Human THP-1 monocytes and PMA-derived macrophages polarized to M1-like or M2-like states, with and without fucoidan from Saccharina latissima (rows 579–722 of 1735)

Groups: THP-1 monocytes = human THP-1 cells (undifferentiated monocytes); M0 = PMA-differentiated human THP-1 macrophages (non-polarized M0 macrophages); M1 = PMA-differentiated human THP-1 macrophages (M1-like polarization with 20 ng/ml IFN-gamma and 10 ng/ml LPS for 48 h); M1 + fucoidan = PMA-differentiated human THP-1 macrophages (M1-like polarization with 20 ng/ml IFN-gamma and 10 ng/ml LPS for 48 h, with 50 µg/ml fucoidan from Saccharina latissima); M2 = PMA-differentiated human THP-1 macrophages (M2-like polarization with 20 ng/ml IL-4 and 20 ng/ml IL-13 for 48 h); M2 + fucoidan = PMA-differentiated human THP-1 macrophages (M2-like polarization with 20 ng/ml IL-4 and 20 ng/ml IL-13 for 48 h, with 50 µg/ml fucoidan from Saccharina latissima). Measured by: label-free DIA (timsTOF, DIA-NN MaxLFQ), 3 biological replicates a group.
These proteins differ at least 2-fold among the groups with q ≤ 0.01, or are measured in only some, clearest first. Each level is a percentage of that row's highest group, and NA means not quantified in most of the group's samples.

• KIF2C [Q99661] — THP-1 monocytes = 100, M0 = NA, M1 = NA, M1 + fucoidan = 20, M2 = NA, M2 + fucoidan = 24
• PRKCB [P05771] — THP-1 monocytes = 100, M0 = 37, M1 = 49, M1 + fucoidan = 40, M2 = 29, M2 + fucoidan = 30
• DHRS7 [Q9Y394] — THP-1 monocytes = 35, M0 = 100, M1 = 88, M1 + fucoidan = 92, M2 = 80, M2 + fucoidan = 80
• VPS33A [Q96AX1] — THP-1 monocytes = 40, M0 = 100, M1 = 81, M1 + fucoidan = 88, M2 = 91, M2 + fucoidan = 87
• STING1 [Q86WV6] — THP-1 monocytes = 100, M0 = 18, M1 = 17, M1 + fucoidan = 20, M2 = 13, M2 + fucoidan = 25
• CYP27A1 [Q02318] — THP-1 monocytes = NA, M0 = 85, M1 = 84, M1 + fucoidan = 100, M2 = 48, M2 + fucoidan = 43
• ALDH1L2 [Q3SY69] — THP-1 monocytes = 100, M0 = 35, M1 = 49, M1 + fucoidan = 38, M2 = 34, M2 + fucoidan = 33
• FLI1 [Q01543] — THP-1 monocytes = 100, M0 = 36, M1 = 34, M1 + fucoidan = 44, M2 = 34, M2 + fucoidan = 25
• SMCHD1 [A6NHR9] — THP-1 monocytes = 100, M0 = 46, M1 = 61, M1 + fucoidan = 55, M2 = 42, M2 + fucoidan = 41
• S100P [P25815] — THP-1 monocytes = 100, M0 = 39, M1 = 34, M1 + fucoidan = 34, M2 = 34, M2 + fucoidan = 33
• ADAM9 [Q13443] — THP-1 monocytes = 36, M0 = 95, M1 = 100, M1 + fucoidan = 93, M2 = 92, M2 + fucoidan = 86
• IFIH1 [Q9BYX4] — THP-1 monocytes = 22, M0 = 41, M1 = 100, M1 + fucoidan = 75, M2 = 43, M2 + fucoidan = 47
• PLGRKT [Q9HBL7] — THP-1 monocytes = 26, M0 = 96, M1 = 100, M1 + fucoidan = 93, M2 = 71, M2 + fucoidan = 87
• ATXN10 [Q9UBB4] — THP-1 monocytes = 100, M0 = 40, M1 = 35, M1 + fucoidan = 33, M2 = 46, M2 + fucoidan = 45
• STX11 [O75558] — THP-1 monocytes = 28, M0 = 40, M1 = 100, M1 + fucoidan = 85, M2 = 47, M2 + fucoidan = 30
• IMPDH2 [P12268] — THP-1 monocytes = 100, M0 = 51, M1 = 39, M1 + fucoidan = 42, M2 = 57, M2 + fucoidan = 62
• STXBP1 [P61764] — THP-1 monocytes = 33, M0 = 100, M1 = 78, M1 + fucoidan = 75, M2 = 98, M2 + fucoidan = 92
• ARHGEF2 [Q92974] — THP-1 monocytes = 100, M0 = 42, M1 = 47, M1 + fucoidan = 49, M2 = 42, M2 + fucoidan = 45
• IDUA [P35475] — THP-1 monocytes = 21, M0 = 82, M1 = 85, M1 + fucoidan = 100, M2 = 88, M2 + fucoidan = 95
• ETFA [P13804] — THP-1 monocytes = 37, M0 = 82, M1 = 81, M1 + fucoidan = 82, M2 = 100, M2 + fucoidan = 94
• TMED4 [Q7Z7H5] — THP-1 monocytes = 33, M0 = 100, M1 = 85, M1 + fucoidan = 83, M2 = 94, M2 + fucoidan = 93
• NAP1L4 [Q99733] — THP-1 monocytes = 100, M0 = 46, M1 = 36, M1 + fucoidan = 38, M2 = 43, M2 + fucoidan = 43
• MOGS [Q13724] — THP-1 monocytes = 43, M0 = 100, M1 = 95, M1 + fucoidan = 96, M2 = 95, M2 + fucoidan = 94
• RAB14 [P61106] — THP-1 monocytes = 38, M0 = 90, M1 = 80, M1 + fucoidan = 86, M2 = 99, M2 + fucoidan = 100
• UQCRB [P14927] — THP-1 monocytes = 33, M0 = 100, M1 = 93, M1 + fucoidan = 88, M2 = 88, M2 + fucoidan = 89
• ATP5F1B [P06576] — THP-1 monocytes = 39, M0 = 99, M1 = 90, M1 + fucoidan = 92, M2 = 100, M2 + fucoidan = 95
• SLC2A3 [P11169] — THP-1 monocytes = 22, M0 = 86, M1 = 87, M1 + fucoidan = 63, M2 = 81, M2 + fucoidan = 100
• ARRB1 [P49407] — THP-1 monocytes = 40, M0 = 99, M1 = 84, M1 + fucoidan = 85, M2 = 100, M2 + fucoidan = 100
• HTT [P42858] — THP-1 monocytes = 40, M0 = 88, M1 = 87, M1 + fucoidan = 90, M2 = 100, M2 + fucoidan = 97
• EPB41L3 [Q9Y2J2] — THP-1 monocytes = 33, M0 = 58, M1 = 88, M1 + fucoidan = 75, M2 = 89, M2 + fucoidan = 100
• EIF4EBP1 [Q13541] — THP-1 monocytes = 100, M0 = 22, M1 = 24, M1 + fucoidan = 23, M2 = 32, M2 + fucoidan = 28
• RIF1 [Q5UIP0] — THP-1 monocytes = 100, M0 = 31, M1 = 34, M1 + fucoidan = 30, M2 = 28, M2 + fucoidan = 29
• MPC2 [O95563] — THP-1 monocytes = 28, M0 = 100, M1 = 100, M1 + fucoidan = 85, M2 = 86, M2 + fucoidan = 90
• RRAGA [Q7L523] — THP-1 monocytes = 34, M0 = 81, M1 = 90, M1 + fucoidan = 91, M2 = 100, M2 + fucoidan = 90
• NAGK [Q9UJ70] — THP-1 monocytes = 38, M0 = 86, M1 = 100, M1 + fucoidan = 98, M2 = 78, M2 + fucoidan = 85
• APAF1 [O14727] — THP-1 monocytes = 100, M0 = 34, M1 = 32, M1 + fucoidan = 39, M2 = 28, M2 + fucoidan = 30
• SLC25A6 [P12236] — THP-1 monocytes = 40, M0 = 93, M1 = 100, M1 + fucoidan = 89, M2 = 96, M2 + fucoidan = 93
• RDH11 [Q8TC12] — THP-1 monocytes = 37, M0 = 89, M1 = 93, M1 + fucoidan = 100, M2 = 83, M2 + fucoidan = 86
• RCOR1 [Q9UKL0] — THP-1 monocytes = 100, M0 = 43, M1 = 42, M1 + fucoidan = 40, M2 = 40, M2 + fucoidan = 40
• POFUT2 [Q9Y2G5] — THP-1 monocytes = 38, M0 = 100, M1 = 85, M1 + fucoidan = 84, M2 = 92, M2 + fucoidan = 84
• PSMG2 [Q969U7] — THP-1 monocytes = 100, M0 = 42, M1 = 40, M1 + fucoidan = 38, M2 = 46, M2 + fucoidan = 45
• ENG [P17813] — THP-1 monocytes = 36, M0 = 85, M1 = 87, M1 + fucoidan = 80, M2 = 95, M2 + fucoidan = 100
• P2RX7 [Q99572] — THP-1 monocytes = NA, M0 = 40, M1 = 100, M1 + fucoidan = 66, M2 = 32, M2 + fucoidan = 36
• GATAD2A [Q86YP4] — THP-1 monocytes = 100, M0 = 43, M1 = 41, M1 + fucoidan = 42, M2 = 38, M2 + fucoidan = 42
• COA3 [Q9Y2R0] — THP-1 monocytes = 37, M0 = 87, M1 = 95, M1 + fucoidan = 91, M2 = 100, M2 + fucoidan = 82
• RPRD1A [Q96P16] — THP-1 monocytes = 100, M0 = 36, M1 = 35, M1 + fucoidan = 39, M2 = 30, M2 + fucoidan = 34
• FKBP5 [Q13451] — THP-1 monocytes = 100, M0 = 38, M1 = 40, M1 + fucoidan = 37, M2 = 40, M2 + fucoidan = 40
• USP10 [Q14694] — THP-1 monocytes = 100, M0 = 40, M1 = 48, M1 + fucoidan = 45, M2 = 50, M2 + fucoidan = 47
• OPLAH [O14841] — THP-1 monocytes = 41, M0 = 97, M1 = 82, M1 + fucoidan = 86, M2 = 95, M2 + fucoidan = 100
• TMLHE [Q9NVH6] — THP-1 monocytes = 35, M0 = 99, M1 = 99, M1 + fucoidan = 100, M2 = 92, M2 + fucoidan = 82
• STX6 [O43752] — THP-1 monocytes = 37, M0 = 91, M1 = 95, M1 + fucoidan = 96, M2 = 92, M2 + fucoidan = 100
• MYO9B [Q13459] — THP-1 monocytes = 39, M0 = 83, M1 = 87, M1 + fucoidan = 100, M2 = 66, M2 + fucoidan = 70
• ABCC1 [P33527] — THP-1 monocytes = 33, M0 = 100, M1 = 88, M1 + fucoidan = 90, M2 = 81, M2 + fucoidan = 77
• ATP5MG [O75964] — THP-1 monocytes = 40, M0 = 100, M1 = 91, M1 + fucoidan = 83, M2 = 90, M2 + fucoidan = 92
• HSPA4L [O95757] — THP-1 monocytes = 100, M0 = 21, M1 = NA, M1 + fucoidan = NA, M2 = NA, M2 + fucoidan = NA
• NFATC2 [Q13469] — THP-1 monocytes = 100, M0 = 42, M1 = NA, M1 + fucoidan = 27, M2 = 89, M2 + fucoidan = 82
• STAT3 [P40763] — THP-1 monocytes = 70, M0 = 45, M1 = 100, M1 + fucoidan = 83, M2 = 41, M2 + fucoidan = 42
• SCO2 [O43819] — THP-1 monocytes = 35, M0 = 97, M1 = 76, M1 + fucoidan = 88, M2 = 95, M2 + fucoidan = 100
• ENO2 [P09104] — THP-1 monocytes = 35, M0 = 100, M1 = 77, M1 + fucoidan = 80, M2 = 93, M2 + fucoidan = 91
• MAN1B1 [Q9UKM7] — THP-1 monocytes = 33, M0 = 99, M1 = 100, M1 + fucoidan = 89, M2 = 95, M2 + fucoidan = 87
• STIP1 [P31948] — THP-1 monocytes = 45, M0 = 100, M1 = 84, M1 + fucoidan = 81, M2 = 97, M2 + fucoidan = 98
• ATP5F1D [P30049] — THP-1 monocytes = 40, M0 = 100, M1 = 95, M1 + fucoidan = 91, M2 = 94, M2 + fucoidan = 97
• EZR [P15311] — THP-1 monocytes = 100, M0 = 50, M1 = 42, M1 + fucoidan = 43, M2 = 52, M2 + fucoidan = 50
• ATP6V1D [Q9Y5K8] — THP-1 monocytes = 35, M0 = 86, M1 = 88, M1 + fucoidan = 91, M2 = 100, M2 + fucoidan = 91
• NOLC1 [Q14978] — THP-1 monocytes = 100, M0 = 31, M1 = 43, M1 + fucoidan = 38, M2 = 44, M2 + fucoidan = 51
• SURF1 [Q15526] — THP-1 monocytes = 30, M0 = 100, M1 = 92, M1 + fucoidan = 88, M2 = 90, M2 + fucoidan = 82
• ARL8A [Q96BM9] — THP-1 monocytes = 27, M0 = 81, M1 = 82, M1 + fucoidan = 83, M2 = 70, M2 + fucoidan = 100
• CD59 [P13987] — THP-1 monocytes = 31, M0 = 87, M1 = 100, M1 + fucoidan = 90, M2 = 91, M2 + fucoidan = 91
• CLEC11A [Q9Y240] — THP-1 monocytes = 100, M0 = 46, M1 = 41, M1 + fucoidan = 48, M2 = 37, M2 + fucoidan = 32
• ACADVL [P49748] — THP-1 monocytes = 44, M0 = 94, M1 = 87, M1 + fucoidan = 96, M2 = 100, M2 + fucoidan = 99
• CMSS1 [Q9BQ75] — THP-1 monocytes = 100, M0 = 32, M1 = 30, M1 + fucoidan = 39, M2 = 35, M2 + fucoidan = 34
• ASF1B [Q9NVP2] — THP-1 monocytes = 100, M0 = NA, M1 = NA, M1 + fucoidan = NA, M2 = NA, M2 + fucoidan = 16
• IFIT3 [O14879] — THP-1 monocytes = 26, M0 = NA, M1 = 100, M1 + fucoidan = 41, M2 = NA, M2 + fucoidan = NA
• ACBD5 [Q5T8D3] — THP-1 monocytes = 31, M0 = 70, M1 = 100, M1 + fucoidan = 86, M2 = 78, M2 + fucoidan = 64
• CPQ [Q9Y646] — THP-1 monocytes = 38, M0 = 99, M1 = 90, M1 + fucoidan = 100, M2 = 77, M2 + fucoidan = 88
• TM9SF1 [O15321] — THP-1 monocytes = 38, M0 = 100, M1 = 89, M1 + fucoidan = 93, M2 = 80, M2 + fucoidan = 90
• METAP2 [P50579] — THP-1 monocytes = 100, M0 = 40, M1 = 32, M1 + fucoidan = 39, M2 = 39, M2 + fucoidan = 45
• SLC12A6 [Q9UHW9] — THP-1 monocytes = 34, M0 = 100, M1 = 94, M1 + fucoidan = 92, M2 = 83, M2 + fucoidan = 90
• TBCB [Q99426] — THP-1 monocytes = 100, M0 = 45, M1 = 41, M1 + fucoidan = 43, M2 = 45, M2 + fucoidan = 50
• WDR76 [Q9H967] — THP-1 monocytes = 100, M0 = NA, M1 = NA, M1 + fucoidan = NA, M2 = NA, M2 + fucoidan = 19
• COQ9 [O75208] — THP-1 monocytes = 38, M0 = 88, M1 = 90, M1 + fucoidan = 91, M2 = 100, M2 + fucoidan = 98
• SPR [P35270] — THP-1 monocytes = 38, M0 = 100, M1 = 94, M1 + fucoidan = 83, M2 = 99, M2 + fucoidan = 96
• CFAP298 [P57076] — THP-1 monocytes = 100, M0 = 28, M1 = 25, M1 + fucoidan = 42, M2 = 42, M2 + fucoidan = 43
• CRYL1 [Q9Y2S2] — THP-1 monocytes = 35, M0 = 95, M1 = 82, M1 + fucoidan = 99, M2 = 87, M2 + fucoidan = 100
• NCAPD3 [P42695] — THP-1 monocytes = 100, M0 = NA, M1 = NA, M1 + fucoidan = NA, M2 = NA, M2 + fucoidan = 14
• MFN2 [O95140] — THP-1 monocytes = 37, M0 = 89, M1 = 100, M1 + fucoidan = 88, M2 = 98, M2 + fucoidan = 89
• VPS11 [Q9H270] — THP-1 monocytes = 43, M0 = 100, M1 = 100, M1 + fucoidan = 100, M2 = 98, M2 + fucoidan = 100
• CHD1L [Q86WJ1] — THP-1 monocytes = 100, M0 = 38, M1 = 40, M1 + fucoidan = 39, M2 = 41, M2 + fucoidan = 42
• SNX8 [Q9Y5X2] — THP-1 monocytes = 34, M0 = 70, M1 = 69, M1 + fucoidan = 62, M2 = 91, M2 + fucoidan = 100
• VPS39 [Q96JC1] — THP-1 monocytes = 39, M0 = 100, M1 = 100, M1 + fucoidan = 91, M2 = 90, M2 + fucoidan = 96
• ALDH18A1 [P54886] — THP-1 monocytes = 100, M0 = 42, M1 = 47, M1 + fucoidan = 47, M2 = 54, M2 + fucoidan = 51
• SUMO2 [P61956] — THP-1 monocytes = 100, M0 = 35, M1 = 39, M1 + fucoidan = 39, M2 = 33, M2 + fucoidan = 40
• RFC5 [P40937] — THP-1 monocytes = 100, M0 = 35, M1 = 37, M1 + fucoidan = 30, M2 = 32, M2 + fucoidan = 33
• CTDSPL2 [Q05D32] — THP-1 monocytes = 100, M0 = 36, M1 = 34, M1 + fucoidan = 41, M2 = 36, M2 + fucoidan = 33
• DHRS4 [Q9BTZ2] — THP-1 monocytes = 32, M0 = 85, M1 = 100, M1 + fucoidan = 82, M2 = 81, M2 + fucoidan = 74
• NOP14 [P78316] — THP-1 monocytes = 100, M0 = 36, M1 = 43, M1 + fucoidan = 42, M2 = 49, M2 + fucoidan = 49
• ODR4 [Q5SWX8] — THP-1 monocytes = 37, M0 = 100, M1 = 87, M1 + fucoidan = 92, M2 = 92, M2 + fucoidan = 79
• MSTO1 [Q9BUK6] — THP-1 monocytes = 100, M0 = 39, M1 = 44, M1 + fucoidan = 40, M2 = 42, M2 + fucoidan = 44
• GIMAP1 [Q8WWP7] — THP-1 monocytes = NA, M0 = 38, M1 = 86, M1 + fucoidan = 100, M2 = 33, M2 + fucoidan = 27
• PBXIP1 [Q96AQ6] — THP-1 monocytes = 36, M0 = 100, M1 = 74, M1 + fucoidan = 83, M2 = 65, M2 + fucoidan = 68
• SUGT1 [Q9Y2Z0] — THP-1 monocytes = 100, M0 = 49, M1 = 41, M1 + fucoidan = 47, M2 = 56, M2 + fucoidan = 51
• PA2G4 [Q9UQ80] — THP-1 monocytes = 100, M0 = 48, M1 = 43, M1 + fucoidan = 43, M2 = 50, M2 + fucoidan = 51
• PRDM10 [Q9NQV6] — THP-1 monocytes = 22, M0 = NA, M1 = 100, M1 + fucoidan = NA, M2 = NA, M2 + fucoidan = 32
• PEX11B [O96011] — THP-1 monocytes = 33, M0 = 100, M1 = 87, M1 + fucoidan = 97, M2 = 88, M2 + fucoidan = 86
• RRAGC [Q9HB90] — THP-1 monocytes = 34, M0 = 98, M1 = 100, M1 + fucoidan = 95, M2 = 85, M2 + fucoidan = 83
• GBP1 [P32455] — THP-1 monocytes = NA, M0 = NA, M1 = 100, M1 + fucoidan = 43, M2 = NA, M2 + fucoidan = NA
• GMPS [P49915] — THP-1 monocytes = 100, M0 = 50, M1 = 44, M1 + fucoidan = 47, M2 = 51, M2 + fucoidan = 50
• RNASEH2B [Q5TBB1] — THP-1 monocytes = 100, M0 = 38, M1 = 36, M1 + fucoidan = 36, M2 = 33, M2 + fucoidan = 26
• CD70 [P32970] — THP-1 monocytes = 100, M0 = 27, M1 = NA, M1 + fucoidan = 21, M2 = NA, M2 + fucoidan = 19
• OAS2 [P29728] — THP-1 monocytes = 37, M0 = 33, M1 = 100, M1 + fucoidan = 62, M2 = 31, M2 + fucoidan = 30
• HADHB [P55084] — THP-1 monocytes = 47, M0 = 86, M1 = 89, M1 + fucoidan = 83, M2 = 100, M2 + fucoidan = 100
• DHRS9 [Q9BPW9] — THP-1 monocytes = 100, M0 = 37, M1 = 48, M1 + fucoidan = 48, M2 = 45, M2 + fucoidan = 33
• ATP5PD [O75947] — THP-1 monocytes = 38, M0 = 100, M1 = 90, M1 + fucoidan = 88, M2 = 95, M2 + fucoidan = 88
• RBBP7 [Q16576] — THP-1 monocytes = 100, M0 = 47, M1 = 47, M1 + fucoidan = 45, M2 = 52, M2 + fucoidan = 50
• SIGLEC1 [Q9BZZ2] — THP-1 monocytes = NA, M0 = 26, M1 = 100, M1 + fucoidan = 62, M2 = NA, M2 + fucoidan = NA
• ACOT7 [O00154] — THP-1 monocytes = 100, M0 = 35, M1 = 31, M1 + fucoidan = 31, M2 = 52, M2 + fucoidan = 46
• ITM2B [Q9Y287] — THP-1 monocytes = 31, M0 = 76, M1 = 100, M1 + fucoidan = 93, M2 = 48, M2 + fucoidan = 46
• ADGRE2 [Q9UHX3] — THP-1 monocytes = 22, M0 = 100, M1 = 74, M1 + fucoidan = 87, M2 = 50, M2 + fucoidan = 74
• EMG1 [Q92979] — THP-1 monocytes = 100, M0 = 42, M1 = 44, M1 + fucoidan = 46, M2 = 54, M2 + fucoidan = 48
• ATP6V1C1 [P21283] — THP-1 monocytes = 47, M0 = 98, M1 = 100, M1 + fucoidan = 98, M2 = 96, M2 + fucoidan = 93
• CFI [P05156] — THP-1 monocytes = 18, M0 = 56, M1 = 63, M1 + fucoidan = 100, M2 = 68, M2 + fucoidan = 71
• ITM2C [Q9NQX7] — THP-1 monocytes = 100, M0 = NA, M1 = NA, M1 + fucoidan = 19, M2 = NA, M2 + fucoidan = 18
• ATG7 [O95352] — THP-1 monocytes = 44, M0 = 100, M1 = 83, M1 + fucoidan = 89, M2 = 89, M2 + fucoidan = 92
• CLN3 [Q13286] — THP-1 monocytes = 21, M0 = 100, M1 = 90, M1 + fucoidan = 93, M2 = 62, M2 + fucoidan = 65
• CHIT1 [Q13231] — THP-1 monocytes = NA, M0 = 84, M1 = 100, M1 + fucoidan = 78, M2 = 56, M2 + fucoidan = 49
• HSDL2 [Q6YN16] — THP-1 monocytes = 39, M0 = 98, M1 = 100, M1 + fucoidan = 99, M2 = 88, M2 + fucoidan = 90
• AP3S2 [P59780] — THP-1 monocytes = 41, M0 = 89, M1 = 89, M1 + fucoidan = 83, M2 = 100, M2 + fucoidan = 94
• SLC25A46 [Q96AG3] — THP-1 monocytes = 29, M0 = 80, M1 = 100, M1 + fucoidan = 89, M2 = 68, M2 + fucoidan = 77
• TOR4A [Q9NXH8] — THP-1 monocytes = 39, M0 = 77, M1 = 100, M1 + fucoidan = 97, M2 = 76, M2 + fucoidan = 71
• SLC2A1 [P11166] — THP-1 monocytes = 100, M0 = 47, M1 = 36, M1 + fucoidan = 33, M2 = 37, M2 + fucoidan = 40
• NAXD [Q8IW45] — THP-1 monocytes = 41, M0 = 100, M1 = 93, M1 + fucoidan = 94, M2 = 95, M2 + fucoidan = 94
• SLC27A2 [O14975] — THP-1 monocytes = 100, M0 = 34, M1 = 32, M1 + fucoidan = 35, M2 = 28, M2 + fucoidan = 24
• GRN [P28799] — THP-1 monocytes = 42, M0 = 89, M1 = 100, M1 + fucoidan = 94, M2 = 72, M2 + fucoidan = 73
• BORCS7 [Q96B45] — THP-1 monocytes = 35, M0 = 88, M1 = 94, M1 + fucoidan = 87, M2 = 100, M2 + fucoidan = 94
• ITGAL [P20701] — THP-1 monocytes = 38, M0 = 78, M1 = 100, M1 + fucoidan = 88, M2 = 39, M2 + fucoidan = 52
• NME1 [P15531] — THP-1 monocytes = 100, M0 = 56, M1 = 43, M1 + fucoidan = 46, M2 = 60, M2 + fucoidan = 61
• YWHAH [Q04917] — THP-1 monocytes = 100, M0 = 56, M1 = 40, M1 + fucoidan = 46, M2 = 48, M2 + fucoidan = 50
• LIG1 [P18858] — THP-1 monocytes = 100, M0 = 42, M1 = 35, M1 + fucoidan = 45, M2 = 38, M2 + fucoidan = 36
• DMAC2L [Q99766] — THP-1 monocytes = 35, M0 = 99, M1 = 96, M1 + fucoidan = 100, M2 = 81, M2 + fucoidan = 73
• PROS1 [P07225] — THP-1 monocytes = 31, M0 = 91, M1 = 80, M1 + fucoidan = 100, M2 = 87, M2 + fucoidan = 74
• DEF6 [Q9H4E7] — THP-1 monocytes = 100, M0 = 45, M1 = 39, M1 + fucoidan = 46, M2 = 35, M2 + fucoidan = 39
• TMA16 [Q96EY4] — THP-1 monocytes = 100, M0 = 27, M1 = 40, M1 + fucoidan = 41, M2 = 51, M2 + fucoidan = 43
• CWC27 [Q6UX04] — THP-1 monocytes = 100, M0 = 40, M1 = 42, M1 + fucoidan = 38, M2 = 39, M2 + fucoidan = 36
• ATP5PB [P24539] — THP-1 monocytes = 33, M0 = 94, M1 = 78, M1 + fucoidan = 84, M2 = 100, M2 + fucoidan = 94